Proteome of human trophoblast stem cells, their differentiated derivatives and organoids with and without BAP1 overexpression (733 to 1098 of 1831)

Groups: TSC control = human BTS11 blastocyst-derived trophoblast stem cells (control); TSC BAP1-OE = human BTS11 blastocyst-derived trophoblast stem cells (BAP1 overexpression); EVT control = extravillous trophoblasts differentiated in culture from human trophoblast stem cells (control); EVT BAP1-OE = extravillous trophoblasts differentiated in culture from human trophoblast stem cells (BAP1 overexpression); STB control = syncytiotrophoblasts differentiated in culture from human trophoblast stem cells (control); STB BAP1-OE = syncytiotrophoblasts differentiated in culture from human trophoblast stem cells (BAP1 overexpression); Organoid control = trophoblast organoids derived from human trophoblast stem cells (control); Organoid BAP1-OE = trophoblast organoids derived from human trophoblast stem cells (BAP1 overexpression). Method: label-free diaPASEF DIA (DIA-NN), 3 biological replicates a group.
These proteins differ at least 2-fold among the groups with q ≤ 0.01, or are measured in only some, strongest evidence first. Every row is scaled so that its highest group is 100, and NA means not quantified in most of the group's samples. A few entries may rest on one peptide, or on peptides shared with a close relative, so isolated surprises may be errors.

gene	protein name	TSC control	TSC BAP1-OE	EVT control	EVT BAP1-OE	STB control	STB BAP1-OE	Organoid control	Organoid BAP1-OE
ITGB3	Integrin beta-3	NA	NA	84	100	46	58	26	31
CAD	Multifunctional protein CAD	100	95	63	55	59	57	63	44
HSPH1	Heat shock protein 105 kDa	52	59	57	55	71	100	41	41
SMPDL3A	Cyclic GMP-AMP phosphodiesterase SMPDL3A	34	51	69	100	68	80	45	44
DNAAF5	Dynein axonemal assembly factor 5	100	100	44	56	NA	61	45	41
GORASP2	Golgi reassembly-stacking protein 2	48	42	77	68	100	83	66	56
BPGM	Bisphosphoglycerate mutase	59	46	76	63	100	95	45	40
IDE	Insulin-degrading enzyme	97	100	58	65	53	72	54	48
CMAS	N-acylneuraminate cytidylyltransferase	34	31	68	61	100	85	59	60
PPIC	Peptidyl-prolyl cis-trans isomerase C	28	38	74	100	NA	63	33	28
KTN1	Kinectin	48	46	86	90	99	89	95	100
MACF1	Microtubule-actin cross-linking factor 1, isoforms 1/2/3/4/5	44	51	57	68	44	64	91	100
EIF4A2	Eukaryotic initiation factor 4A-II	52	59	91	94	100	83	58	49
TMED2	Transmembrane emp24 domain-containing protein 2	47	38	100	79	100	85	85	80
CCN1	CCN family member 1	18	30	33	56	44	100	26	20
PEA15	Astrocytic phosphoprotein PEA-15	58	69	60	73	33	79	70	100
FURIN	Furin	NA	NA	59	48	100	57	48	47
VRK1	Serine/threonine-protein kinase VRK1	99	100	48	38	50	39	59	55
RAB2A/RAB2B	Ras-related protein Rab-2A	50	50	78	78	97	100	88	82
LDHA	L-lactate dehydrogenase A chain	73	75	52	50	40	43	90	100
OAS3	2'-5'-oligoadenylate synthase 3	NA	NA	38	21	NA	NA	NA	100
B4GALT4	Beta-1,4-galactosyltransferase 4	30	50	94	81	67	100	60	62
ERO1A	ERO1-like protein alpha	39	46	69	59	56	53	72	100
TMT1A	Thiol S-methyltransferase TMT1A	100	78	66	55	36	33	70	39
POLR2H	DNA-directed RNA polymerases I, II, and III subunit RPABC3	98	100	50	50	54	51	53	43
MCM5	DNA replication licensing factor MCM5	100	90	46	42	41	50	53	46
HPF1	Histone PARylation factor 1	100	96	39	42	37	NA	60	48
APMAP	Adipocyte plasma membrane-associated protein	50	46	73	63	55	56	100	95
PDLIM2	PDZ and LIM domain protein 2	30	20	26	23	100	67	48	41
WDR26	WD repeat-containing protein 26	49	53	67	61	100	84	57	38
PDIA5	Protein disulfide-isomerase A5	44	44	100	84	70	51	61	56
HELLS	Lymphoid-specific helicase	100	94	NA	NA	NA	NA	39	34
PREB	Guanine nucleotide-exchange factor SEC12	49	45	77	68	100	80	65	62
GAN	Gigaxonin	46	40	85	66	100	53	49	40
MSI2	RNA-binding protein Musashi homolog 2	84	92	50	47	77	100	58	42
TSPAN14	Tetraspanin-14	49	43	56	68	64	81	82	100
L1CAM	Neural cell adhesion molecule L1	20	41	33	57	53	100	65	76
SRPRA	Signal recognition particle receptor subunit alpha	54	55	66	55	100	75	53	44
FN3KRP	Ketosamine-3-kinase	56	59	53	52	38	42	89	100
NFAT5	Nuclear factor of activated T-cells 5	100	89	NA	31	18	NA	62	49
PML	Protein PML	56	66	62	76	34	38	58	100
GLA	Alpha-galactosidase A	100	85	51	54	100	56	49	39
FERMT2	Fermitin family homolog 2	60	72	95	94	63	100	44	47
MAP1LC3B/MAP1LC3A/MAP1LC3B2	Microtubule-associated protein 1 light chain 3 beta	32	41	62	52	82	100	37	25
MTARC1	Mitochondrial amidoxime-reducing component 1	55	49	75	68	97	100	48	38
TMED10	Transmembrane emp24 domain-containing protein 10	48	48	100	83	94	74	91	84
CLDN3	Claudin-3	51	54	95	79	56	39	100	81
ARHGAP1	Rho GTPase-activating protein 1	49	47	92	100	54	68	75	72
SEC24D	Protein transport protein Sec24D	48	49	89	73	99	100	48	47
TKFC	Triokinase/FMN cyclase	59	37	82	89	50	58	96	100
TMEM97	Sigma intracellular receptor 2	100	95	74	62	79	70	51	32
DDX49	Probable ATP-dependent RNA helicase DDX49	100	79	40	32	42	35	57	52
ATXN10	Ataxin-10	100	86	57	58	37	58	66	68
RAP1GDS1	Rap1 GTPase-GDP dissociation stimulator 1	83	100	57	64	40	64	63	69
ELMO1	Engulfment and cell motility protein 1	35	37	100	80	70	73	41	41
MMP2	72 kDa type IV collagenase	NA	NA	83	40	100	69	23	NA
TECR	Very-long-chain enoyl-CoA reductase	50	46	87	81	100	76	79	63
EPHB4	Ephrin type-B receptor 4	37	45	65	56	100	55	50	50
SGTB	Small glutamine-rich tetratricopeptide repeat-containing protein beta	92	100	30	49	NA	NA	48	52
PTP4A2/PTP4A1	Protein tyrosine phosphatase type IVA 2	49	46	75	73	100	84	53	46
NOLC1	Nucleolar and coiled-body phosphoprotein 1	99	100	50	43	44	46	58	51
GFUS	GDP-L-fucose synthase	46	49	100	97	56	65	53	61
P3H1	Prolyl 3-hydroxylase 1	100	97	87	92	62	66	61	41
ANO10	Anoctamin-10	46	46	100	79	92	74	73	75
NUDCD1	NudC domain-containing protein 1	100	99	59	59	43	55	67	68
TENT5A	Terminal nucleotidyltransferase 5A	NA	NA	33	35	100	60	NA	NA
NCAPG	Condensin complex subunit 3	99	100	51	42	57	65	68	61
MAP4K4/MINK1/TNIK	Mitogen-activated protein kinase kinase kinase kinase 4	57	55	48	52	44	54	85	100
GCLM	Glutamate--cysteine ligase regulatory subunit	86	100	45	48	55	69	37	49
DDX47	Probable ATP-dependent RNA helicase DDX47	100	93	44	36	50	41	78	74
CLN5	Bis(monoacylglycero)phosphate synthase CLN5	100	100	74	83	80	82	50	38
CDCP1	CUB domain-containing protein 1	44	58	32	46	48	59	74	100
PHLDB2	Pleckstrin homology-like domain family B member 2	44	37	64	65	100	70	53	65
BLVRB	Flavin reductase (NADPH)	99	90	67	71	48	53	87	100
ERAL1	GTPase Era, mitochondrial	94	100	53	47	74	46	41	41
TTC4	Tetratricopeptide repeat protein 4	97	100	50	57	49	62	55	44
TMBIM6	Bax inhibitor 1	51	39	76	85	96	89	100	88
TBX3	T-box transcription factor TBX3	32	NA	53	34	100	64	40	23
UBE2J1	Ubiquitin-conjugating enzyme E2 J1	32	45	45	50	77	100	65	60
PSMG1	Proteasome assembly chaperone 1	61	100	46	49	53	53	40	43
SOD2	Superoxide dismutase [Mn], mitochondrial	37	40	82	82	100	66	38	52
ITPR3	Inositol 1,4,5-trisphosphate-gated calcium channel ITPR3	NA	39	35	42	NA	NA	52	100
TREML2	Trem-like transcript 2 protein	NA	NA	42	28	100	33	NA	NA
TUBA1C	Tubulin alpha-1C chain	61	100	62	76	30	66	75	84
ALDH18A1	Delta-1-pyrroline-5-carboxylate synthase	89	81	100	95	91	68	54	46
HEATR3	HEAT repeat-containing protein 3	86	40	73	79	100	NA	73	80
TCEA1	Transcription elongation factor A protein 1	89	100	52	48	43	54	67	74
SH3BGRL3	SH3 domain-binding glutamic acid-rich-like protein 3	33	36	44	69	36	78	63	100
PYCR1	Pyrroline-5-carboxylate reductase 1, mitochondrial	100	87	82	69	48	49	48	33
CORO2A	Coronin-2A	27	37	83	86	86	100	62	59
TUBA1B/TUBA1A/TUBA1C	Tubulin alpha-1B chain	84	100	59	67	36	61	67	61
PCYT2	Ethanolamine-phosphate cytidylyltransferase	100	90	78	88	58	69	44	44
MAP3K4	Mitogen-activated protein kinase kinase kinase 4	56	57	83	79	100	77	55	43
MSTO1	Protein misato homolog 1	90	97	68	63	100	84	49	44
RAB3B	Ras-related protein Rab-3B	88	100	NA	NA	NA	49	47	27
HDHD3	Haloacid dehalogenase-like hydrolase domain-containing protein 3	47	43	75	72	100	99	77	79
SEC62	Translocation protein SEC62	42	42	69	56	100	75	53	63
H2AC21	Histone H2A type 2-B	92	49	27	23	20	18	94	100
LMNB1	Lamin-B1	91	81	71	61	47	32	100	94
HLA-C	HLA class I histocompatibility antigen, C alpha chain	48	58	100	96	37	54	41	82
NATD1	Protein NATD1	NA	NA	43	NA	100	59	24	21
PVR	Poliovirus receptor	62	57	62	77	61	100	36	47
STT3B	Dolichyl-diphosphooligosaccharide--protein glycosyltransferase subunit STT3B	50	48	75	69	100	67	79	61
TPM2/TPM1	Tropomyosin beta chain	46	62	73	91	37	100	54	50
FADS3	Fatty acid desaturase 3	56	49	63	62	100	NA	78	34
SP100	Nuclear autoantigen Sp-100	NA	NA	NA	23	NA	NA	23	100
PRKD2	Serine/threonine-protein kinase D2	53	55	32	33	68	NA	82	100
CTSZ	Cathepsin Z	53	50	81	100	77	62	96	97
ABHD5	1-acylglycerol-3-phosphate O-acyltransferase ABHD5	39	NA	52	54	100	75	43	28
GNA11	Guanine nucleotide-binding protein subunit alpha-11	41	43	78	67	100	85	59	59
ERP44	Endoplasmic reticulum resident protein 44	51	46	85	80	100	73	62	59
MYO1F/MYO1E	Unconventional myosin-If	35	45	100	87	55	69	42	45
MCM4	DNA replication licensing factor MCM4	100	91	53	46	50	64	53	45
LGALS13	Galactoside-binding soluble lectin 13	NA	NA	52	26	100	40	NA	NA
TMEM258	Dolichyl-diphosphooligosaccharide--protein glycosyltransferase subunit TMEM258	38	38	88	63	100	66	73	70
GCLC	Glutamate--cysteine ligase catalytic subunit	83	75	84	73	100	81	47	43
MAPK3/MAPK1	Mitogen-activated protein kinase 3	70	62	51	60	34	56	81	100
SLC35E1	Solute carrier family 35 member E1	42	41	76	64	100	75	41	37
HSD17B8	(3R)-3-hydroxyacyl-CoA dehydrogenase	42	39	58	81	NA	NA	83	100
TACC2	Transforming acidic coiled-coil-containing protein 2	43	32	39	37	100	69	37	32
SLC35B2	Adenosine 3'-phospho 5'-phosphosulfate transporter 1	42	49	100	91	84	79	88	84
ARMC6	Armadillo repeat-containing protein 6	88	100	46	55	48	61	54	50
OSTF1	Osteoclast-stimulating factor 1	47	50	91	100	71	86	99	100
VAMP3	Vesicle-associated membrane protein 3	38	34	43	46	46	45	74	100
FADS2	Acyl-CoA 6-desaturase	100	63	51	64	51	73	43	24
APP/APLP2	Amyloid-beta precursor protein	45	41	52	54	59	66	100	81
CDO1	Cysteine dioxygenase type 1	47	67	70	100	45	59	70	36
GMFB	Glia maturation factor beta	55	51	99	100	50	73	58	48
MCM7	DNA replication licensing factor MCM7	100	91	49	46	45	52	50	44
FKBP10	Peptidyl-prolyl cis-trans isomerase FKBP10	31	31	45	38	100	57	62	39
RFC4	Replication factor C subunit 4	100	89	51	49	59	53	67	63
CSNK1A1	Casein kinase I isoform alpha	50	43	64	65	100	73	77	73
RBM24/RBM38	RNA-binding protein 24	73	66	60	44	100	70	39	29
PDPR	Pyruvate dehydrogenase phosphatase regulatory subunit, mitochondrial	54	66	96	100	88	71	49	40
ADAM8	Disintegrin and metalloproteinase domain-containing protein 8	NA	33	100	79	NA	68	45	45
UNC13D	Protein unc-13 homolog D	39	45	39	68	47	69	87	100
GLRX	Glutaredoxin-1	29	NA	NA	NA	69	100	NA	21
SLC44A2	Choline transporter-like protein 2	50	48	75	100	55	84	70	75
LTA4H	Leukotriene A-4 hydrolase	92	100	48	51	56	68	52	53
PLS3	Plastin-3	44	53	78	100	62	93	74	80
F3	Tissue factor	19	38	41	100	27	100	58	46
PFAS	Phosphoribosylformylglycinamidine synthase	100	89	58	57	62	48	60	47
AGL	Glycogen debranching enzyme	83	88	51	54	43	51	100	89
SLC7A4	Cationic amino acid transporter 4	36	NA	62	100	62	94	NA	28
YPEL5	Protein yippee-like 5	39	33	50	61	100	99	56	45
ADGRL2	Adhesion G protein-coupled receptor L2	54	70	58	66	74	100	51	35
SLC1A5	Neutral amino acid transporter B(0)	96	100	46	36	39	59	68	71
CNP	2',3'-cyclic-nucleotide 3'-phosphodiesterase	93	83	89	100	39	62	69	79
TRMT112	Multifunctional methyltransferase subunit TRM112-like protein	100	77	49	44	42	48	81	87
HNRNPA0	Heterogeneous nuclear ribonucleoprotein A0	100	93	39	34	41	32	45	45
CISD1	CDGSH iron-sulfur domain-containing protein 1	95	100	40	53	45	55	83	73
CTSB	Cathepsin B	61	42	64	69	94	76	100	98
PTDSS1	Phosphatidylserine synthase 1	34	41	81	69	100	80	62	56
DLG5	Disks large homolog 5	42	40	85	69	100	87	49	47
WIPI1	WD repeat domain phosphoinositide-interacting protein 1	32	NA	86	80	97	100	NA	52
PTGFRN	Prostaglandin F2 receptor negative regulator	34	NA	89	100	76	74	64	64
B4GALT7	Beta-1,4-galactosyltransferase 7	NA	NA	100	62	NA	61	NA	28
LOXL2	Lysyl oxidase homolog 2	24	35	NA	19	NA	NA	100	78
CLDN6	Claudin-6	79	83	49	62	44	64	97	100
CAST	Calpastatin	51	57	30	49	40	72	75	100
ACY1	Aminoacylase-1	42	NA	100	98	61	59	73	72
FAM114A1	Protein NOXP20	46	51	85	90	80	100	78	94
NPM3	Nucleoplasmin-3	93	100	49	44	50	46	53	47
YIPF3	Protein YIPF3	43	44	82	73	100	60	49	44
TNS3	Tensin-3	99	90	81	75	100	86	57	39
UGGT2/UGGT1	UDP-glucose:glycoprotein glucosyltransferase 2	42	39	100	78	56	43	45	38
PACSIN3	Protein kinase C and casein kinase substrate in neurons protein 3	56	45	56	58	45	40	93	100
SLC5A6	Sodium-dependent multivitamin transporter	41	35	76	75	100	65	73	57
GABARAPL2	Gamma-aminobutyric acid receptor-associated protein-like 2	100	87	46	57	56	63	44	40
SLC38A9	Neutral amino acid transporter 9	NA	31	100	63	82	82	37	44
SLC12A5/SLC12A6/SLC12A4	Solute carrier family 12 member 5	58	39	84	79	100	86	90	83
SSR1	Translocon-associated protein subunit alpha	42	45	85	65	100	64	54	49
HSD17B11	Estradiol 17-beta-dehydrogenase 11	57	58	42	42	40	50	77	100
GMPS	GMP synthase [glutamine-hydrolyzing]	93	100	55	48	59	50	68	68
SDK1	Protein sidekick-1	53	42	88	100	NA	NA	26	NA
APEX1	DNA repair nuclease/redox regulator APEX1	100	85	65	62	60	50	56	48
SCAMP4	Secretory carrier-associated membrane protein 4	41	43	97	100	65	76	76	88
TRAM1	Translocating chain-associated membrane protein 1	46	46	66	62	100	87	80	76
KIF21B/KIF21A	Kinesin-like protein KIF21B	36	35	47	35	100	92	37	32
CDK4	Cyclin-dependent kinase 4	100	77	NA	53	NA	NA	36	32
TRIM21	E3 ubiquitin-protein ligase TRIM21	43	70	64	58	29	53	51	100
FAM83G	Protein FAM83G	NA	33	72	59	100	95	41	44
CAPN2	Calpain-2 catalytic subunit	62	88	57	88	42	84	76	100
STRBP	Spermatid perinuclear RNA-binding protein	100	95	37	50	54	74	52	45
RGS10	Regulator of G-protein signaling 10	87	100	45	55	49	89	70	90
REEP3	Receptor expression-enhancing protein 3	43	45	68	69	100	79	65	58
ARHGAP18	Rho GTPase-activating protein 18	75	55	71	75	100	72	62	42
MGAT4A	Alpha-1,3-mannosyl-glycoprotein 4-beta-N-acetylglucosaminyltransferase A	NA	NA	100	76	92	69	51	30
PLCH1	1-phosphatidylinositol 4,5-bisphosphate phosphodiesterase eta-1	NA	NA	100	57	94	NA	NA	23
TFPI	Tissue factor pathway inhibitor	NA	NA	74	53	100	46	43	26
HEXIM1/HEXIM2	Protein HEXIM1	32	30	50	50	100	49	38	34
TBL3	Transducin beta-like protein 3	93	100	30	29	43	38	80	77
CBL/CBLB	E3 ubiquitin-protein ligase CBL	45	52	75	50	79	100	48	35
DPAGT1	UDP-N-acetylglucosamine--dolichyl-phosphate N-acetylglucosaminephosphotransferase	52	47	100	68	99	61	83	62
THEM6	Protein THEM6	79	61	100	82	90	65	67	49
PLEKHA5	Pleckstrin homology domain-containing family A member 5	61	68	43	53	37	47	77	100
UTP20	Small subunit processome component 20 homolog	100	90	45	52	53	42	56	54
CMC2	COX assembly mitochondrial protein 2 homolog	94	100	62	51	64	45	66	65
OPTN	Optineurin	36	50	34	44	34	43	59	100
LYRM7	Complex III assembly factor LYRM7	100	85	83	79	46	33	45	37
CD2BP2	CD2 antigen cytoplasmic tail-binding protein 2	98	100	49	51	61	49	65	79
PPP1R18	Phostensin	25	45	22	35	NA	44	53	100
UBFD1	Ubiquitin domain-containing protein UBFD1	75	64	92	98	100	89	60	50
NRDC	Nardilysin	64	45	66	55	100	83	50	45
GPR107	Protein GPR107	46	49	82	79	100	74	77	64
PON2	Serum paraoxonase/arylesterase 2	49	35	89	83	100	92	63	78
CALD1	Caldesmon	57	64	84	93	56	100	55	39
PLBD1	Phospholipase B-like 1	54	65	58	60	79	100	43	42
CERT1	Ceramide transfer protein	36	54	44	45	41	66	71	100
DNAJA1	DnaJ homolog subfamily A member 1	55	56	50	50	71	100	54	46
EFHD2	EF-hand domain-containing protein D2	45	41	100	73	67	67	58	87
C11orf68	UPF0696 protein C11orf68	58	41	100	85	92	74	75	84
NUS1	Dehydrodolichyl diphosphate synthase complex subunit NUS1	34	32	59	48	100	65	51	37
FASTKD2	FAST kinase domain-containing protein 2, mitochondrial	95	100	53	47	64	62	34	39
DDOST	Dolichyl-diphosphooligosaccharide--protein glycosyltransferase 48 kDa subunit	51	50	88	67	100	69	77	69
WNT11	Protein Wnt-11	NA	NA	NA	33	NA	NA	100	94
LRP1	Prolow-density lipoprotein receptor-related protein 1	58	42	78	81	58	59	100	97
DEK	Protein DEK	87	61	56	57	52	47	100	100
DPH5	Diphthine methyl ester synthase	100	93	44	NA	NA	NA	50	36
CD69	Early activation antigen CD69	NA	NA	NA	NA	NA	NA	31	100
PHGDH	D-3-phosphoglycerate dehydrogenase	100	83	56	46	45	48	69	58
SQLE	Squalene monooxygenase	50	44	65	52	100	62	53	46
BSDC1	BSD domain-containing protein 1	44	37	71	60	100	NA	65	68
STK10	Serine/threonine-protein kinase 10	56	45	71	74	100	92	68	76
DNAJB11	DnaJ homolog subfamily B member 11	42	42	66	64	100	72	52	53
MYO1B	Unconventional myosin-Ib	97	100	56	68	49	72	71	62
NUDCD2	NudC domain-containing protein 2	100	88	48	54	44	33	59	62
AAK1	AP2-associated protein kinase 1	58	49	71	76	77	71	97	100
DTX3L	E3 ubiquitin-protein ligase DTX3L	NA	NA	65	57	NA	NA	29	100
KRT19	Keratin, type I cytoskeletal 19	72	62	77	83	38	57	95	100
CASP8	Caspase-8	78	100	40	53	NA	NA	61	90
MTM1	Myotubularin	36	38	78	63	100	70	43	38
CCNB1	G2/mitotic-specific cyclin-B1	90	100	61	43	NA	45	54	57
TUFT1	Tuftelin	43	45	84	90	58	100	59	64
ARG1	Arginase-1	NA	NA	25	100	40	68	25	39
APLP2	Amyloid beta precursor like protein 2	38	42	42	45	44	48	100	79
SHC1	SHC-transforming protein 1	51	40	99	100	78	87	68	79
KIF13A/KIF13B	Kinesin-like protein KIF13A	28	40	36	65	51	59	76	100
GDE1	Glycerophosphodiester phosphodiesterase 1	64	46	61	44	100	62	85	57
ABCB9	ABC-type oligopeptide transporter ABCB9	NA	NA	22	NA	NA	NA	100	67
GNAI1	Guanine nucleotide-binding protein G(i) subunit alpha-1	37	32	100	88	87	64	48	38
TRMT10C	tRNA methyltransferase 10 homolog C	100	96	65	63	71	61	58	48
TNS2/TNS3/TNS1	Tensin-2	89	79	84	78	97	100	48	43
GBA2	Non-lysosomal glucosylceramidase	32	NA	60	NA	100	90	NA	42
WNT7A	Protein Wnt-7a	NA	NA	100	59	NA	NA	28	25
UTP14A	U3 small nucleolar RNA-associated protein 14 homolog A	100	76	37	31	39	NA	67	64
MAL2	Protein MAL2	47	38	100	100	79	62	75	80
SEC61B	Protein transport protein Sec61 subunit beta	48	44	88	58	100	69	61	54
TMOD3	Tropomodulin-3	61	68	78	92	44	77	86	100
GLG1	Golgi apparatus protein 1	54	42	100	87	67	44	81	77
AQR	RNA helicase aquarius	100	95	49	46	51	47	72	75
PHF6	PHD finger protein 6	100	93	43	40	NA	NA	49	51
TBCD	Tubulin-specific chaperone D	96	100	52	55	48	52	60	62
FAM184A	Protein FAM184A	NA	26	66	73	98	100	47	51
RNH1	Ribonuclease inhibitor	52	46	88	95	78	70	86	100
LIN28B	Protein lin-28 homolog B	49	51	97	92	96	100	71	64
OLR1	Oxidized low-density lipoprotein receptor 1	NA	NA	NA	48	29	100	48	74
MCFD2	Multiple coagulation factor deficiency protein 2	23	NA	42	34	100	42	29	33
BZW2	eIF5-mimic protein 1	57	58	100	87	92	80	59	44
LYAR	Cell growth-regulating nucleolar protein	100	97	47	44	56	54	68	63
LNPEP	Leucyl-cystinyl aminopeptidase	48	59	87	100	75	77	55	65
CASTOR1	Cytosolic arginine sensor for mTORC1 subunit 1	47	47	100	82	47	51	41	NA
KIFBP	KIF-binding protein	88	100	64	72	52	78	46	50
RRP1B	Ribosomal RNA processing protein 1 homolog B	52	100	NA	NA	44	NA	40	39
ZDHHC3	Palmitoyltransferase ZDHHC3	53	39	100	98	NA	NA	84	97
SEMA4C	Semaphorin-4C	36	33	100	84	42	51	42	39
TUBB8B/TUBB4A/TUBB/…	Tubulin beta 8B	88	100	64	65	29	46	72	73
VKORC1L1	Vitamin K epoxide reductase complex subunit 1-like protein 1	39	44	73	63	100	77	57	55
HID1	Protein HID1	61	52	46	45	100	76	59	56
GMPPB	Mannose-1-phosphate guanylyltransferase catalytic subunit beta	40	40	68	56	100	68	66	55
ALDH7A1	Alpha-aminoadipic semialdehyde dehydrogenase	59	56	100	92	48	61	73	55
RFC2	Replication factor C subunit 2	100	97	60	54	62	42	74	63
GINS1	DNA replication complex GINS protein PSF1	95	100	NA	NA	NA	NA	51	35
BAIAP2L1	BAR/IMD domain-containing adapter protein 2-like 1	94	95	73	73	45	66	76	100
ECE1	Endothelin-converting enzyme 1	44	49	72	64	54	61	74	100
CCDC124	Coiled-coil domain-containing protein 124	100	77	59	54	70	56	53	45
MECP2	Methyl-CpG-binding protein 2	44	NA	65	65	46	30	89	100
NEU1	Sialidase-1	44	45	59	57	100	72	74	72
GALM	Galactose mutarotase	88	71	100	98	33	40	52	40
RNPEP	Aminopeptidase B	67	55	66	75	42	49	100	91
ERVMER34-1	Endogenous retroviral envelope protein HEMO	40	43	70	100	46	NA	NA	NA
DDX28	Probable ATP-dependent RNA helicase DDX28	100	78	48	62	66	NA	42	32
SMC3	Structural maintenance of chromosomes protein 3	100	86	65	59	49	49	79	86
OPA3	Optic atrophy 3 protein	41	43	100	79	61	51	70	78
DSC2	Desmocollin-2	46	43	86	75	49	55	90	100
COX17	Cytochrome c oxidase copper chaperone	60	62	61	46	39	54	72	100
STIM1	Stromal interaction molecule 1	46	42	50	48	49	51	75	100
NUDT4/NUDT4B	Diphosphoinositol polyphosphate phosphohydrolase 2	71	74	53	55	42	51	95	100
TEAD4	Transcriptional enhancer factor TEF-3	84	100	NA	NA	NA	NA	40	35
CDK7	Cyclin-dependent kinase 7	92	100	89	69	63	60	47	55
PCYOX1	Prenylcysteine oxidase 1	47	45	95	90	74	67	97	100
RHPN2	Rhophilin-2	80	99	58	88	27	74	95	100
CPD	Carboxypeptidase D	69	60	63	70	100	56	60	45
BCKDHA	2-oxoisovalerate dehydrogenase subunit alpha, mitochondrial	92	74	89	100	61	50	55	45
ALG9	Alpha-1,2-mannosyltransferase ALG9	52	39	81	75	98	73	94	100
ARHGAP45	Rho GTPase-activating protein 45	66	53	49	45	50	NA	84	100
BYSL	Bystin	100	91	54	47	61	54	65	60
PRKAR1A/PRKAR1B	cAMP-dependent protein kinase type I-alpha regulatory subunit	100	99	42	72	48	61	63	69
SDF2L1	Stromal cell-derived factor 2-like protein 1	51	45	64	54	100	61	36	33
SAR1B	Small COPII coat GTPase SAR1B	51	49	68	52	100	69	52	49
DDX18	ATP-dependent RNA helicase DDX18	100	89	38	35	44	33	75	77
HMGCL	Hydroxymethylglutaryl-CoA lyase, mitochondrial	51	42	68	79	63	NA	91	100
PWP2	Periodic tryptophan protein 2 homolog	96	100	29	30	46	NA	82	72
IFI30	Gamma-interferon-inducible lysosomal thiol reductase	92	100	68	64	51	51	41	51
SLC11A2	Natural resistance-associated macrophage protein 2	45	42	76	100	74	83	78	84
PMM1	Phosphomannomutase 1	90	100	42	60	40	62	68	60
SLC31A1	High affinity copper uptake protein 1	46	30	81	71	100	86	66	64
TNFRSF10B	Tumor necrosis factor receptor superfamily member 10B	NA	NA	52	40	NA	NA	90	100
NEK9	Serine/threonine-protein kinase Nek9	100	93	99	92	44	49	82	81
ALG2	Alpha-1,3/1,6-mannosyltransferase ALG2	57	46	63	57	100	78	62	59
MPP7	MAGUK p55 subfamily member 7	97	100	46	44	59	54	61	58
BCAP29	B-cell receptor-associated protein 29	47	53	97	95	89	97	82	100
ABCC1	Multidrug resistance-associated protein 1	100	74	100	76	88	NA	75	40
CORO7	Coronin-7	71	81	57	61	46	62	82	100
FERMT1	Fermitin family homolog 1	34	29	70	73	NA	52	100	80
EPB41L1	Band 4.1-like protein 1	80	100	37	67	45	73	94	95
GTPBP4	GTP-binding protein 4	100	83	35	29	56	47	76	72
TAGLN2	Transgelin-2	46	60	42	60	48	100	49	57
TBC1D9B	TBC1 domain family member 9B	48	43	89	100	73	79	83	78
LASP1	LIM and SH3 domain protein 1	44	49	50	100	34	89	70	82
RAB11B	Ras-related protein Rab-11B	48	51	100	97	94	82	63	68
RNF14	E3 ubiquitin-protein ligase RNF14	40	42	66	76	79	100	46	43
NDUFA4	Cytochrome c oxidase subunit NDUFA4	82	73	100	92	63	46	83	77
NAGA	Alpha-N-acetylgalactosaminidase	59	49	83	100	43	43	51	66
RALY	RNA-binding protein Raly	87	90	29	30	30	37	85	100
EIF2AK4	eIF-2-alpha kinase GCN2	83	85	72	100	56	91	43	42
TRA2B	Transformer-2 protein homolog beta	91	100	34	30	34	33	81	91
PALLD	Palladin	63	76	63	72	42	92	76	100
GPX8	Probable glutathione peroxidase 8	62	72	100	86	NA	81	41	NA
ATP9A	Probable phospholipid-transporting ATPase IIA	28	NA	73	100	NA	62	70	56
FTO	Alpha-ketoglutarate-dependent dioxygenase FTO	100	91	46	56	52	54	58	51
IDI1	Isopentenyl-diphosphate Delta-isomerase 1	63	61	69	66	100	93	41	36
DDX50/DDX21	ATP-dependent RNA helicase DDX50	88	100	37	32	65	57	71	63
IER3IP1	Immediate early response 3-interacting protein 1	38	39	91	76	100	85	75	74
ATP5MJ	ATP synthase F(0) complex subunit j, mitochondrial	58	59	100	86	90	75	42	52
TOR1A	Torsin-1A	45	48	87	77	100	81	62	66
TRIM33	E3 ubiquitin-protein ligase TRIM33	70	60	81	72	100	92	57	49
RIPOR2	Rho family-interacting cell polarization regulator 2	NA	NA	51	42	80	100	56	70
EEFSEC	Selenocysteine-specific elongation factor	100	88	67	61	46	46	69	69
TXN	Thioredoxin	46	43	66	74	50	79	80	100
FANCI	Fanconi anemia group I protein	100	95	NA	NA	NA	NA	52	44
RMDN3	Regulator of microtubule dynamics protein 3	71	66	48	41	59	NA	84	100
CPPED1	Serine/threonine-protein phosphatase CPPED1	50	60	98	100	84	76	95	94
ITM2B	Integral membrane protein 2B	40	29	86	64	100	59	67	66
MKI67	Proliferation marker protein Ki-67	100	81	41	29	NA	43	69	71
NCAPH	Condensin complex subunit 2	88	100	43	40	52	57	67	53
ENPEP	Glutamyl aminopeptidase	58	64	50	63	58	100	42	46
SELENOF	Selenoprotein F	47	46	100	88	97	77	63	68
CLTB	Clathrin light chain B	39	57	54	59	71	100	34	42
BUD31	Protein BUD31 homolog	90	100	53	60	35	43	86	91
POFUT2	GDP-fucose protein O-fucosyltransferase 2	58	65	96	100	70	77	56	48
KCT2	Keratinocyte-associated transmembrane protein 2	44	37	77	65	49	49	100	84
TXNDC5	Thioredoxin domain-containing protein 5	65	67	100	96	70	80	63	45
ABHD4	(Lyso)-N-acylphosphatidylethanolamine lipase	53	NA	75	75	100	92	NA	36
DSG2	Desmoglein-2	44	48	61	55	47	49	72	100
PPIE	Peptidyl-prolyl cis-trans isomerase E	100	100	59	58	53	40	80	78
RFC3	Replication factor C subunit 3	100	98	52	49	45	59	70	70
PPL	Periplakin	94	99	41	60	36	46	70	100
PEX13	Peroxisomal membrane protein PEX13	40	71	74	71	100	90	57	62
DDX60	Probable ATP-dependent RNA helicase DDX60	NA	NA	36	24	NA	NA	NA	100
SOX15	Transcription factor SOX-15	32	40	NA	NA	NA	NA	74	100
ARHGAP27	Rho GTPase-activating protein 27	44	71	82	100	86	90	67	99
GNB4	Guanine nucleotide-binding protein subunit beta-4	25	57	100	82	NA	68	NA	NA
SNRPC	U1 small nuclear ribonucleoprotein C	100	75	36	37	31	31	89	97
JTB	Protein JTB	49	50	94	90	100	NA	87	94
ACADS	Short-chain specific acyl-CoA dehydrogenase, mitochondrial	48	35	79	100	41	47	70	75